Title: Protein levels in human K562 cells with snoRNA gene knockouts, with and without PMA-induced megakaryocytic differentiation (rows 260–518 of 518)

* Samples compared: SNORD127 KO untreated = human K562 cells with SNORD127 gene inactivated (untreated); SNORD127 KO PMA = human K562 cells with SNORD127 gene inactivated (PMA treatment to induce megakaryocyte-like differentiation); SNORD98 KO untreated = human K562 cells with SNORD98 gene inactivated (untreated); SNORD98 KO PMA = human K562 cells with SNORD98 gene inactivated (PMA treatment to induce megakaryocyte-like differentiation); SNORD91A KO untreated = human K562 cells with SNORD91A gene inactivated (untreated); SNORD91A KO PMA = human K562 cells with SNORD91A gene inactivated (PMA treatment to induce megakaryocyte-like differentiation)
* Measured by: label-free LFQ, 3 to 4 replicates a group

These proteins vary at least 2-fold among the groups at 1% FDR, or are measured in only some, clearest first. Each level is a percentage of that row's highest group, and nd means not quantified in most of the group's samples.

Gene	SNORD127 KO untreated	SNORD127 KO PMA	SNORD98 KO untreated	SNORD98 KO PMA	SNORD91A KO untreated	SNORD91A KO PMA
KIF21A	92	35	100	34	63	41
DCUN1D5	69	51	75	47	100	52
JAGN1	nd	25	nd	59	nd	100
KLC4	51	97	48	100	39	80
CPT1A	100	49	79	43	93	65
CKAP5	100	63	93	65	73	44
SCARB1	100	33	58	nd	66	nd
KIF22	84	60	87	61	100	43
NDUFB8	51	100	43	90	48	99
PTBP2	76	63	100	74	62	44
ALDH5A1	49	75	50	74	58	100
NDUFS4	50	95	51	86	49	100
NUFIP2	100	43	72	49	69	47
MT-ND4	32	83	47	54	51	100
MRTO4	100	51	75	53	78	49
CYCS	31	77	46	78	51	100
MYH9	43	100	43	86	46	97
SPRY4	33	100	38	61	32	50
SOAT1	92	44	71	31	100	43
SDHB	49	97	49	100	55	94
METAP2	100	46	84	50	74	50
TKFC	50	100	61	90	54	82
UBXN6	26	100	44	82	47	86
MAPRE2	55	67	50	66	74	100
GRWD1	100	48	91	54	81	42
PPP2R1B	85	52	92	44	100	46
IRGQ	79	48	100	69	96	54
P4HA1	51	92	48	89	58	100
AK3	28	100	43	94	54	99
EIF4B	100	41	91	51	91	53
APOBR	50	69	36	66	40	100
UQCRQ	29	75	34	100	39	99
THADA	71	40	91	46	100	38
FRRS1	43	72	47	57	48	100
QTRT1	92	59	100	78	91	46
NDUFS5	28	99	41	74	60	100
OAT	77	40	75	59	100	63
TMEM263	49	90	41	79	41	100
KNTC1	97	46	98	43	100	43
BUB1B	91	36	85	39	100	nd
FRG1	100	47	63	45	67	40
NIPSNAP1	41	100	48	97	39	81
S100P	25	47	36	52	25	100
GOLGA2	48	82	61	100	63	86
PDLIM4	42	100	35	88	41	66
FTH1	38	62	53	38	63	100
GALM	60	74	62	100	46	79
ZWILCH	98	40	100	38	98	35
MYO1C	48	98	50	79	50	100
CKAP2	88	36	63	38	100	42
FN1	nd	69	nd	100	14	64
PRDX5	38	97	46	95	43	100
CLPTM1	100	35	75	43	79	33
CHEK1	100	47	88	51	86	42
ACSL4	60	95	53	100	45	67
ADAMTSL4	nd	70	nd	34	nd	100
METTL2B	100	53	81	62	67	44
SMARCAD1	88	55	96	48	100	49
TES	46	89	53	79	50	100
RAB5B	41	99	48	100	61	100
ARL8B	49	97	55	81	56	100
BUD23	100	37	68	40	72	nd
JPT1	100	49	79	56	91	45
AURKA	70	41	84	40	100	nd
SPN	100	46	91	58	77	47
SH3BGRL3	31	95	32	100	42	84
CPD	40	99	58	96	55	100
SDHC	30	90	40	48	44	100
VAV1	36	100	37	79	39	61
MAPRE3	29	100	47	67	51	76
CSRP1	40	100	44	71	41	71
PTK2B	54	100	44	88	46	82
KIN	89	60	80	54	100	43
BRAT1	94	49	100	53	99	44
PRIM2	73	52	82	45	100	33
AKR1C2	53	56	52	49	100	94
ANXA5	37	100	46	83	48	67
HSDL1	45	92	49	76	57	100
SPRYD4	34	80	44	77	55	100
DDX47	100	47	78	61	77	49
USP3	100	48	96	58	77	46
MRPS14	51	95	46	91	57	100
HAGH	39	65	42	62	37	100
AUP1	100	49	88	59	100	65
PDCD2L	81	53	100	51	81	50
NMNAT1	39	100	52	95	56	88
BCAT2	50	92	58	91	58	100
CHCHD2/CHCHD2P9	48	67	53	93	54	100
EPHX2	43	96	62	100	45	64
EEA1	41	85	53	100	60	99
TRIM23	66	93	50	71	48	100
RAB8B	42	99	66	100	47	67
S100A11	21	89	49	73	46	100
PKP3	98	63	100	62	63	46
GABARAPL2	100	46	78	49	83	58
NDUFA10	42	100	50	86	54	95
SLC25A22	52	97	58	100	40	66
ANO6	48	80	53	100	49	79
CBL	41	78	56	100	46	73
SIRT1	100	nd	93	41	91	53
LAMP2	35	71	45	62	51	100
SH3BGR	nd	40	nd	36	26	100
NIBAN2	44	100	55	91	50	59
AKR1B1	nd	nd	39	nd	100	75
IST1	44	100	51	94	63	90
PBXIP1	43	83	41	81	nd	100
HMGN2/HMGN3	31	53	36	100	52	99
CYC1	41	76	53	98	59	100
RHEB	100	46	79	53	72	49
NDUFA7	41	100	48	80	62	95
VPS41	46	100	43	91	54	98
COLGALT2	42	45	56	53	64	100
NCAPD3	43	48	80	32	100	22
XPC	66	100	53	83	49	70
ATP5IF1	30	56	26	85	43	100
LIG1	100	46	100	54	95	40
Mgu	48	54	42	50	49	100
XPR1	55	81	50	100	54	100
NDUFA13	28	100	38	91	50	94
DAB2	97	100	69	73	41	63
PYGB	48	98	50	100	48	81
CHTOP	46	91	51	100	66	98
TMX2	100	46	76	56	93	44
RRP15	100	47	82	52	80	47
TTC4	91	61	91	61	100	49
RTN4	43	87	51	93	51	100
HSPE1-MOB4	32	94	56	100	80	49
TXNIP	100	44	73	nd	77	31
HMGN1	26	68	56	92	53	100
TMEM164	35	38	41	41	59	100
NNMT	nd	38	nd	nd	76	100
CCNY	nd	100	31	98	39	62
SKA3	89	nd	88	44	100	nd
SH3GLB1	41	87	58	100	59	90
UCK2	100	55	91	67	97	48
SEC22B	38	100	44	73	50	94
GPHN	85	58	100	66	62	42
PRIM1	75	50	85	42	100	40
HTATIP2	73	100	69	99	50	74
MAP1LC3B/MAP1LC3B2/MAP1LC3A	69	56	98	44	100	62
MTFR1L	46	63	48	100	38	61
INTS9	100	71	96	50	95	67
SDR39U1	41	100	50	85	50	72
ERGIC3	42	97	60	82	52	100
FN3K	49	100	45	67	44	81
SEL1L	39	54	41	66	40	100
MLLT11	92	nd	80	34	100	nd
SNRPA	35	76	67	100	80	100
NDUFS7	46	97	61	100	56	96
SPATS2L	42	94	45	96	56	100
NDUFS3	45	93	58	100	65	89
ABCD3	77	46	94	54	100	58
NARF	49	97	47	100	56	93
GSTO1	44	100	53	97	64	94
AMPD3	46	100	53	87	52	81
L2HGDH	49	100	54	83	56	88
TRIM38	45	74	50	74	61	100
RIOX2	90	62	100	55	69	40
NDUFA8	46	100	48	85	57	86
ABCC4	44	92	55	79	64	100
EFHD2	36	100	38	72	37	64
MIPEP	80	62	31	100	45	66
CBFA2T3	100	62	70	62	95	47
DBT	49	100	51	87	64	99
DCTPP1	93	46	96	57	100	44
RAC2	66	100	63	87	49	86
ERLEC1	52	86	50	100	nd	98
DUSP9	75	nd	100	72	67	41
GMFG	nd	92	37	84	53	100
CTSA	38	81	40	56	nd	100
ZNF316	44	100	62	69	nd	72
NUB1	44	92	50	100	60	75
LSG1	100	53	100	78	81	48
ANKLE2	50	31	86	51	100	nd
SIPA1	40	67	74	100	70	82
MYH14	46	97	49	73	47	100
FANCD2	81	nd	83	41	100	nd
ZNF672	nd	100	nd	39	32	51
PSME3	67	55	86	42	100	46
ANKRD17	88	50	78	52	100	49
LASP1	51	84	49	93	49	100
YTHDF2	100	49	86	61	86	59
B3GAT3	nd	83	45	68	59	100
DIMT1	82	47	76	53	100	48
VAMP8	46	40	58	86	64	100
LETM1	49	87	49	85	62	100
SARG	nd	100	nd	48	nd	94
HDGFL3	nd	100	46	51	45	68
NIPSNAP2	41	100	55	89	65	100
FTL	42	83	46	49	61	100
CORO1A	69	100	59	80	45	78
MOCS2	82	nd	100	34	73	nd
DENND4A	85	nd	91	54	100	42
AKR1A1	44	92	58	100	56	69
GK/GK3	nd	100	51	96	43	90
NDUFV2	44	100	56	87	60	88
XPO6	59	62	100	57	71	37
TOM1	42	80	56	100	49	74
WNK4	45	59	44	62	68	100
DOK3	nd	100	36	53	nd	83
TMBIM6	48	84	61	80	64	100
GTF2H3	56	68	100	81	54	40
CHUK	92	nd	72	50	100	49
TSPO	nd	76	49	94	38	100
STUB1	81	51	79	52	100	47
ARMC10	44	100	56	79	50	65
MKLN1	100	57	92	50	68	65
NAGA	46	79	57	100	64	77
C1orf52	100	42	67	48	61	45
NPC2	49	70	55	72	53	100
ARGLU1	42	55	57	69	59	100
TUBB3	43	100	45	70	49	94
RLIG1	99	41	93	62	100	72
ANXA1	49	77	53	79	84	100
GIGYF1	65	68	75	100	61	44
ARRB1	42	70	53	100	57	80
NSUN6	99	54	100	68	96	46
TDRKH	nd	100	nd	82	49	89
ORC5	78	nd	86	63	100	46
CDKN1C	nd	100	nd	47	nd	91
IQGAP2	43	74	100	78	43	50
CALU	48	96	53	100	45	76
ABHD11	39	100	52	64	43	47
CD63	55	87	46	100	50	87
CLTA	49	63	81	77	100	88
FAM20B	nd	73	40	65	46	100
STOML2	48	90	62	100	63	82
NELFB	48	91	69	100	73	76
NDUFB9	48	100	43	83	57	74
ATP6V0C	81	99	62	77	45	100
PDCD5	63	46	84	56	100	56
RANBP10	45	100	74	81	66	99
ZNF22	79	66	54	100	49	88
MRPL18	49	75	61	82	67	100
INPP1	43	92	nd	100	nd	99
B2M	47	66	53	91	73	100
COQ9	nd	100	nd	75	46	75
EIF4G3	63	98	80	100	50	61
DMTN	nd	70	nd	48	75	100
SLC25A17	87	49	73	nd	100	nd
ABHD12	47	100	68	69	69	91
HDHD2	47	100	53	85	72	100
ADO	49	80	70	100	74	82
ITGAV	nd	100	49	81	58	86
NDUFAF2	49	86	67	100	83	97
ATP6V0D1	50	100	56	85	80	99
CTU1	100	67	89	60	65	49
MT1X/MT2A/MT1G/…	nd	nd	nd	44	nd	100
ENPP3	60	77	65	100	nd	57
AAK1	nd	100	61	87	nd	77
CD47	64	69	nd	nd	86	100
DOCK2	78	100	71	97	nd	89
GLRX5	nd	83	nd	76	nd	100
MAN2C1	75	nd	100	92	91	98
ACBD5	68	nd	100	nd	73	nd
TMEM109	nd	nd	88	100	78	nd
NUMBL	nd	96	nd	86	nd	100
PLEKHA5	96	nd	100	nd	100	81
ERCC5	92	nd	88	100	nd	95